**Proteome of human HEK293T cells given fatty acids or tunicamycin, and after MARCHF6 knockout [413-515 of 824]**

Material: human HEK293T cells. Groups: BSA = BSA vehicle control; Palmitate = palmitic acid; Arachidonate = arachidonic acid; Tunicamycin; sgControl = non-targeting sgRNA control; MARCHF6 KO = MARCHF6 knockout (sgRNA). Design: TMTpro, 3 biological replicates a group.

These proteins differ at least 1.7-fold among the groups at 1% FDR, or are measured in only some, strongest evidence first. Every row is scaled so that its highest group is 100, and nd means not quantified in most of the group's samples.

- FSTL1 – Follistatin-related protein 1: BSA = 83, Palmitate = 49, Arachidonate = 100, Tunicamycin = 75, sgControl = 67, MARCHF6 KO = 83
- ARFGAP1 – ADP-ribosylation factor GTPase-activating protein 1: BSA = 74, Palmitate = 59, Arachidonate = 100, Tunicamycin = 55, sgControl = 54, MARCHF6 KO = 67
- TTC4 – Tetratricopeptide repeat protein 4: BSA = 54, Palmitate = 68, Arachidonate = 56, Tunicamycin = 61, sgControl = 100, MARCHF6 KO = 92
- RPS2 – Small ribosomal subunit protein uS5: BSA = 100, Palmitate = 73, Arachidonate = 77, Tunicamycin = 78, sgControl = 53, MARCHF6 KO = 65
- DYNC2LI1 – Cytoplasmic dynein 2 light intermediate chain 1: BSA = 39, Palmitate = 100, Arachidonate = 69, Tunicamycin = 54, sgControl = 50, MARCHF6 KO = 41
- DBN1 – Drebrin: BSA = 43, Palmitate = 70, Arachidonate = 32, Tunicamycin = 60, sgControl = 100, MARCHF6 KO = 73
- SYNGR2 – Synaptogyrin-2: BSA = 67, Palmitate = 100, Arachidonate = 81, Tunicamycin = 75, sgControl = 65, MARCHF6 KO = 51
- CRELD2 – Protein disulfide isomerase CRELD2: BSA = 100, Palmitate = 52, Arachidonate = 90, Tunicamycin = 94, sgControl = 80, MARCHF6 KO = 86
- CKB – Creatine kinase B-type: BSA = 54, Palmitate = 100, Arachidonate = 51, Tunicamycin = 55, sgControl = 68, MARCHF6 KO = 56
- HSPA5 – Endoplasmic reticulum chaperone BiP: BSA = 100, Palmitate = 55, Arachidonate = 99, Tunicamycin = 92, sgControl = 79, MARCHF6 KO = 86
- LARP7 – La-related protein 7: BSA = 47, Palmitate = 100, Arachidonate = 70, Tunicamycin = 63, sgControl = 63, MARCHF6 KO = 43
- ADAM9 – Disintegrin and metalloproteinase domain-containing protein 9: BSA = 100, Palmitate = 93, Arachidonate = 65, Tunicamycin = 98, sgControl = 78, MARCHF6 KO = 58
- UBE2S – Ubiquitin-conjugating enzyme E2 S: BSA = 50, Palmitate = 59, Arachidonate = 64, Tunicamycin = 54, sgControl = 89, MARCHF6 KO = 100
- TELO2 – Telomere length regulation protein TEL2 homolog: BSA = 54, Palmitate = 51, Arachidonate = 58, Tunicamycin = 56, sgControl = 100, MARCHF6 KO = 84
- BLM – Bloom syndrome protein: BSA = 63, Palmitate = 64, Arachidonate = 54, Tunicamycin = 60, sgControl = 100, MARCHF6 KO = 93
- RPS28 – Small ribosomal subunit protein eS28: BSA = 100, Palmitate = 78, Arachidonate = 79, Tunicamycin = 80, sgControl = 52, MARCHF6 KO = 67
- DNAAF5 – Dynein axonemal assembly factor 5: BSA = 59, Palmitate = 54, Arachidonate = 72, Tunicamycin = 66, sgControl = 100, MARCHF6 KO = 93
- PPA1 – Inorganic pyrophosphatase: BSA = 55, Palmitate = 100, Arachidonate = 49, Tunicamycin = 65, sgControl = 83, MARCHF6 KO = 73
- HEATR5A – HEAT repeat-containing protein 5A: BSA = 49, Palmitate = 53, Arachidonate = 56, Tunicamycin = 62, sgControl = 94, MARCHF6 KO = 100
- RCN1 – Reticulocalbin-1: BSA = 100, Palmitate = 57, Arachidonate = 98, Tunicamycin = 95, sgControl = 83, MARCHF6 KO = 86
- MAPRE2 – Microtubule-associated protein RP/EB family member 2: BSA = 46, Palmitate = 44, Arachidonate = 63, Tunicamycin = 44, sgControl = 100, MARCHF6 KO = 97
- PFN1 – Profilin-1: BSA = 48, Palmitate = 100, Arachidonate = 46, Tunicamycin = 59, sgControl = 66, MARCHF6 KO = 61
- DIS3 – Exosome complex exonuclease RRP44: BSA = 51, Palmitate = 58, Arachidonate = 51, Tunicamycin = 56, sgControl = 100, MARCHF6 KO = 98
- P3H1 – Prolyl 3-hydroxylase 1: BSA = 100, Palmitate = 55, Arachidonate = 89, Tunicamycin = 87, sgControl = 78, MARCHF6 KO = 83
- QSOX2 – Sulfhydryl oxidase 2: BSA = 52, Palmitate = 100, Arachidonate = 56, Tunicamycin = 52, sgControl = 64, MARCHF6 KO = 81
- WDR44 – WD repeat-containing protein 44: BSA = 100, Palmitate = 42, Arachidonate = 40, Tunicamycin = 79, sgControl = 65, MARCHF6 KO = 50
- RFFL – E3 ubiquitin-protein ligase rififylin: BSA = 76, Palmitate = 70, Arachidonate = 56, Tunicamycin = 100, sgControl = 98, MARCHF6 KO = 52
- KDM4B – Lysine-specific demethylase 4B: BSA = 71, Palmitate = 100, Arachidonate = 75, Tunicamycin = 76, sgControl = 77, MARCHF6 KO = 53
- POLB – DNA polymerase beta: BSA = 67, Palmitate = 100, Arachidonate = 67, Tunicamycin = 70, sgControl = 57, MARCHF6 KO = 51
- HMGCR – 3-hydroxy-3-methylglutaryl-coenzyme A reductase: BSA = 72, Palmitate = 61, Arachidonate = 100, Tunicamycin = 54, sgControl = 62, MARCHF6 KO = 97
- ALKBH5 – RNA demethylase ALKBH5: BSA = 55, Palmitate = 100, Arachidonate = 63, Tunicamycin = 64, sgControl = 65, MARCHF6 KO = 50
- PTPRJ – Receptor-type tyrosine-protein phosphatase eta: BSA = 80, Palmitate = 87, Arachidonate = 60, Tunicamycin = 100, sgControl = 81, MARCHF6 KO = 56
- FARSA – Phenylalanine--tRNA ligase alpha subunit: BSA = 68, Palmitate = 100, Arachidonate = 72, Tunicamycin = 71, sgControl = 72, MARCHF6 KO = 52
- CLIC4 – Chloride intracellular channel protein 4: BSA = 38, Palmitate = 100, Arachidonate = 49, Tunicamycin = 50, sgControl = 46, MARCHF6 KO = 53
- TAF15 – TATA-binding protein-associated factor 2N: BSA = 55, Palmitate = 100, Arachidonate = 58, Tunicamycin = 55, sgControl = 24, MARCHF6 KO = 40
- CEP55 – Centrosomal protein of 55 kDa: BSA = 48, Palmitate = 67, Arachidonate = 60, Tunicamycin = 62, sgControl = 91, MARCHF6 KO = 100
- SF1 – Splicing factor 1: BSA = 43, Palmitate = 100, Arachidonate = 51, Tunicamycin = 57, sgControl = 47, MARCHF6 KO = 39
- ARV1 – Protein ARV1: BSA = 75, Palmitate = 55, Arachidonate = 67, Tunicamycin = 72, sgControl = 59, MARCHF6 KO = 100
- STIP1 – Stress-induced-phosphoprotein 1: BSA = 56, Palmitate = 67, Arachidonate = 58, Tunicamycin = 62, sgControl = 65, MARCHF6 KO = 100
- U2AF2 – Splicing factor U2AF 65 kDa subunit: BSA = 50, Palmitate = 100, Arachidonate = 67, Tunicamycin = 63, sgControl = 55, MARCHF6 KO = 50
- TPCN1 – Two pore calcium channel protein 1: BSA = 91, Palmitate = 100, Arachidonate = 73, Tunicamycin = 94, sgControl = 92, MARCHF6 KO = 54
- SERINC3 – Serine incorporator 3: BSA = 91, Palmitate = 100, Arachidonate = 70, Tunicamycin = 88, sgControl = 77, MARCHF6 KO = 57
- PA2G4 – Proliferation-associated protein 2G4: BSA = 97, Palmitate = 100, Arachidonate = 78, Tunicamycin = 86, sgControl = 55, MARCHF6 KO = 63
- GINM1 – Glycoprotein integral membrane protein 1: BSA = 62, Palmitate = 100, Arachidonate = 55, Tunicamycin = 51, sgControl = 47, MARCHF6 KO = 46
- RCN2 – Reticulocalbin-2: BSA = 100, Palmitate = 56, Arachidonate = 97, Tunicamycin = 92, sgControl = 82, MARCHF6 KO = 95
- RAB11FIP1 – Rab11 family-interacting protein 1: BSA = 77, Palmitate = 100, Arachidonate = 69, Tunicamycin = 84, sgControl = 87, MARCHF6 KO = 53
- NCAPH – Condensin complex subunit 2: BSA = 51, Palmitate = 51, Arachidonate = 59, Tunicamycin = 54, sgControl = 100, MARCHF6 KO = 99
- SCAMP4 – Secretory carrier-associated membrane protein 4: BSA = 78, Palmitate = 100, Arachidonate = 70, Tunicamycin = 86, sgControl = 80, MARCHF6 KO = 55
- IPO5 – Importin-5: BSA = 62, Palmitate = 56, Arachidonate = 74, Tunicamycin = 64, sgControl = 100, MARCHF6 KO = 92
- EEF1B2 – Elongation factor 1-beta: BSA = 99, Palmitate = 86, Arachidonate = 100, Tunicamycin = 96, sgControl = 55, MARCHF6 KO = 67
- BMP2K – BMP-2-inducible protein kinase: BSA = 50, Palmitate = 100, Arachidonate = 59, Tunicamycin = 50, sgControl = 64, MARCHF6 KO = 53
- PDIA3 – Protein disulfide-isomerase A3: BSA = 99, Palmitate = 57, Arachidonate = 100, Tunicamycin = 99, sgControl = 85, MARCHF6 KO = 91
- PSIP1 – PC4 and SFRS1-interacting protein: BSA = 75, Palmitate = 100, Arachidonate = 75, Tunicamycin = 74, sgControl = 67, MARCHF6 KO = 55
- SLC7A2 – Cationic amino acid transporter 2: BSA = 81, Palmitate = 96, Arachidonate = 64, Tunicamycin = 100, sgControl = 79, MARCHF6 KO = 46
- PRUNE1 – Exopolyphosphatase PRUNE1: BSA = 53, Palmitate = 50, Arachidonate = 49, Tunicamycin = 57, sgControl = 100, MARCHF6 KO = 97
- DSG2 – Desmoglein-2: BSA = 60, Palmitate = 100, Arachidonate = 54, Tunicamycin = 59, sgControl = 69, MARCHF6 KO = 59
- BTD – Biotinidase: BSA = 99, Palmitate = 55, Arachidonate = 100, Tunicamycin = 94, sgControl = 83, MARCHF6 KO = 88
- FKRP – Ribitol 5-phosphate transferase FKRP: BSA = 53, Palmitate = 100, Arachidonate = 60, Tunicamycin = 59, sgControl = 69, MARCHF6 KO = 70
- GOLPH3 – Golgi phosphoprotein 3: BSA = 47, Palmitate = 100, Arachidonate = 53, Tunicamycin = 48, sgControl = 57, MARCHF6 KO = 76
- PSAP – Prosaposin: BSA = 64, Palmitate = 100, Arachidonate = 62, Tunicamycin = 57, sgControl = 54, MARCHF6 KO = 56
- CPSF6 – Cleavage and polyadenylation specificity factor subunit 6: BSA = 53, Palmitate = 100, Arachidonate = 63, Tunicamycin = 61, sgControl = 52, MARCHF6 KO = 45
- KIAA1549 – UPF0606 protein KIAA1549: BSA = 65, Palmitate = 75, Arachidonate = 57, Tunicamycin = 88, sgControl = 100, MARCHF6 KO = 61
- ZNF706 – Zinc finger protein 706: BSA = 78, Palmitate = 100, Arachidonate = 83, Tunicamycin = 84, sgControl = 58, MARCHF6 KO = 56
- PSMB3 – Proteasome subunit beta type-3: BSA = 69, Palmitate = 100, Arachidonate = 80, Tunicamycin = 65, sgControl = 46, MARCHF6 KO = 49
- P4HA2 – Prolyl 4-hydroxylase subunit alpha-2: BSA = 100, Palmitate = 56, Arachidonate = 94, Tunicamycin = 91, sgControl = 83, MARCHF6 KO = 84
- MAP4 – Microtubule-associated protein 4: BSA = 100, Palmitate = 43, Arachidonate = 34, Tunicamycin = 87, sgControl = 51, MARCHF6 KO = 44
- RNF138 – E3 ubiquitin-protein ligase RNF138: BSA = 66, Palmitate = 100, Arachidonate = 65, Tunicamycin = 69, sgControl = 82, MARCHF6 KO = 54
- USO1 – General vesicular transport factor p115: BSA = 56, Palmitate = 100, Arachidonate = 66, Tunicamycin = 56, sgControl = 86, MARCHF6 KO = 97
- PPIL2 – RING-type E3 ubiquitin-protein ligase PPIL2: BSA = 58, Palmitate = 100, Arachidonate = 71, Tunicamycin = 67, sgControl = 60, MARCHF6 KO = 53
- EPS15L1 – Epidermal growth factor receptor substrate 15-like 1: BSA = 63, Palmitate = 100, Arachidonate = 54, Tunicamycin = 54, sgControl = 76, MARCHF6 KO = 64
- MEGF9 – Multiple epidermal growth factor-like domains protein 9: BSA = 93, Palmitate = 83, Arachidonate = 56, Tunicamycin = 100, sgControl = 79, MARCHF6 KO = 54
- AGTRAP – Type-1 angiotensin II receptor-associated protein: BSA = 51, Palmitate = 100, Arachidonate = 74, Tunicamycin = 71, sgControl = 66, MARCHF6 KO = 53
- GALNT7 – N-acetylgalactosaminyltransferase 7: BSA = 57, Palmitate = 100, Arachidonate = 70, Tunicamycin = 56, sgControl = 63, MARCHF6 KO = 88
- SVIP – Small VCP/p97-interacting protein: BSA = 83, Palmitate = 89, Arachidonate = 66, Tunicamycin = 94, sgControl = 100, MARCHF6 KO = 52
- CGGBP1 – CGG triplet repeat-binding protein 1: BSA = 69, Palmitate = 100, Arachidonate = 76, Tunicamycin = 76, sgControl = 70, MARCHF6 KO = 53
- BOD1L1 – Biorientation of chromosomes in cell division protein 1-like 1: BSA = 100, Palmitate = 33, Arachidonate = 24, Tunicamycin = 83, sgControl = 54, MARCHF6 KO = 47
- GBF1 – Golgi-specific brefeldin A-resistance guanine nucleotide exchange factor 1: BSA = 66, Palmitate = 56, Arachidonate = 70, Tunicamycin = 67, sgControl = 100, MARCHF6 KO = 95
- MAN2A1 – Alpha-mannosidase 2: BSA = 63, Palmitate = 100, Arachidonate = 64, Tunicamycin = 57, sgControl = 57, MARCHF6 KO = 66
- SNX27 – Sorting nexin-27: BSA = 55, Palmitate = 100, Arachidonate = 61, Tunicamycin = 53, sgControl = 51, MARCHF6 KO = 51
- ACBD3 – Golgi resident protein GCP60: BSA = 55, Palmitate = 100, Arachidonate = 70, Tunicamycin = 59, sgControl = 72, MARCHF6 KO = 98
- EIF4A3 – Eukaryotic initiation factor 4A-III: BSA = 57, Palmitate = 57, Arachidonate = 56, Tunicamycin = 59, sgControl = 100, MARCHF6 KO = 90
- POLRMT – DNA-directed RNA polymerase, mitochondrial: BSA = 94, Palmitate = 52, Arachidonate = 93, Tunicamycin = 88, sgControl = 83, MARCHF6 KO = 100
- NCAPD2 – Condensin complex subunit 1: BSA = 53, Palmitate = 58, Arachidonate = 61, Tunicamycin = 62, sgControl = 100, MARCHF6 KO = 98
- CACNB2 – Voltage-dependent L-type calcium channel subunit beta-2: BSA = 52, Palmitate = 100, Arachidonate = 81, Tunicamycin = 69, sgControl = 66, MARCHF6 KO = 45
- ARMC10 – Armadillo repeat-containing protein 10: BSA = 49, Palmitate = 44, Arachidonate = 46, Tunicamycin = 43, sgControl = 100, MARCHF6 KO = 92
- C1GALT1 – Glycoprotein-N-acetylgalactosamine 3-beta-galactosyltransferase 1: BSA = 55, Palmitate = 100, Arachidonate = 53, Tunicamycin = 46, sgControl = 62, MARCHF6 KO = 81
- CKAP5 – Cytoskeleton-associated protein 5: BSA = 52, Palmitate = 55, Arachidonate = 71, Tunicamycin = 57, sgControl = 83, MARCHF6 KO = 100
- RPSA – Small ribosomal subunit protein uS2: BSA = 100, Palmitate = 76, Arachidonate = 74, Tunicamycin = 78, sgControl = 56, MARCHF6 KO = 68
- ERAP1 – Endoplasmic reticulum aminopeptidase 1: BSA = 100, Palmitate = 57, Arachidonate = 98, Tunicamycin = 95, sgControl = 87, MARCHF6 KO = 94
- TTC26 – Intraflagellar transport protein 56: BSA = 52, Palmitate = 72, Arachidonate = 45, Tunicamycin = 64, sgControl = 100, MARCHF6 KO = 67
- RPS3A – Small ribosomal subunit protein eS1: BSA = 100, Palmitate = 76, Arachidonate = 79, Tunicamycin = 79, sgControl = 56, MARCHF6 KO = 71
- PSMB4 – Proteasome subunit beta type-4: BSA = 84, Palmitate = 100, Arachidonate = 92, Tunicamycin = 80, sgControl = 53, MARCHF6 KO = 61
- SRGAP2 – SLIT-ROBO Rho GTPase-activating protein 2: BSA = 52, Palmitate = 61, Arachidonate = 59, Tunicamycin = 55, sgControl = 100, MARCHF6 KO = 82
- RPS15 – Small ribosomal subunit protein uS19: BSA = 100, Palmitate = 74, Arachidonate = 76, Tunicamycin = 78, sgControl = 54, MARCHF6 KO = 69
- DDX3X – ATP-dependent RNA helicase DDX3X: BSA = 52, Palmitate = 89, Arachidonate = 70, Tunicamycin = 70, sgControl = 100, MARCHF6 KO = 68
- KIAA2013 – Uncharacterized protein KIAA2013: BSA = 55, Palmitate = 100, Arachidonate = 57, Tunicamycin = 53, sgControl = 58, MARCHF6 KO = 76
- SLBP – Histone RNA hairpin-binding protein: BSA = 76, Palmitate = 100, Arachidonate = 79, Tunicamycin = 67, sgControl = 56, MARCHF6 KO = 51
- PATL1 – Protein PAT1 homolog 1: BSA = 57, Palmitate = 52, Arachidonate = 57, Tunicamycin = 60, sgControl = 100, MARCHF6 KO = 96
- CIRBP – Cold inducible RNA binding protein, isoform CRA_c: BSA = 87, Palmitate = 100, Arachidonate = 79, Tunicamycin = 67, sgControl = 55, MARCHF6 KO = 59
- KPNA6 – Importin subunit alpha-7: BSA = 60, Palmitate = 57, Arachidonate = 68, Tunicamycin = 65, sgControl = 100, MARCHF6 KO = 91
- EZR – Ezrin: BSA = 45, Palmitate = 100, Arachidonate = 49, Tunicamycin = 58, sgControl = 52, MARCHF6 KO = 45
- GOLGA3 – Golgin subfamily A member 3: BSA = 59, Palmitate = 100, Arachidonate = 94, Tunicamycin = 55, sgControl = 55, MARCHF6 KO = 76
- HMGB3 – High mobility group protein B3: BSA = 100, Palmitate = 41, Arachidonate = 32, Tunicamycin = 77, sgControl = 43, MARCHF6 KO = 39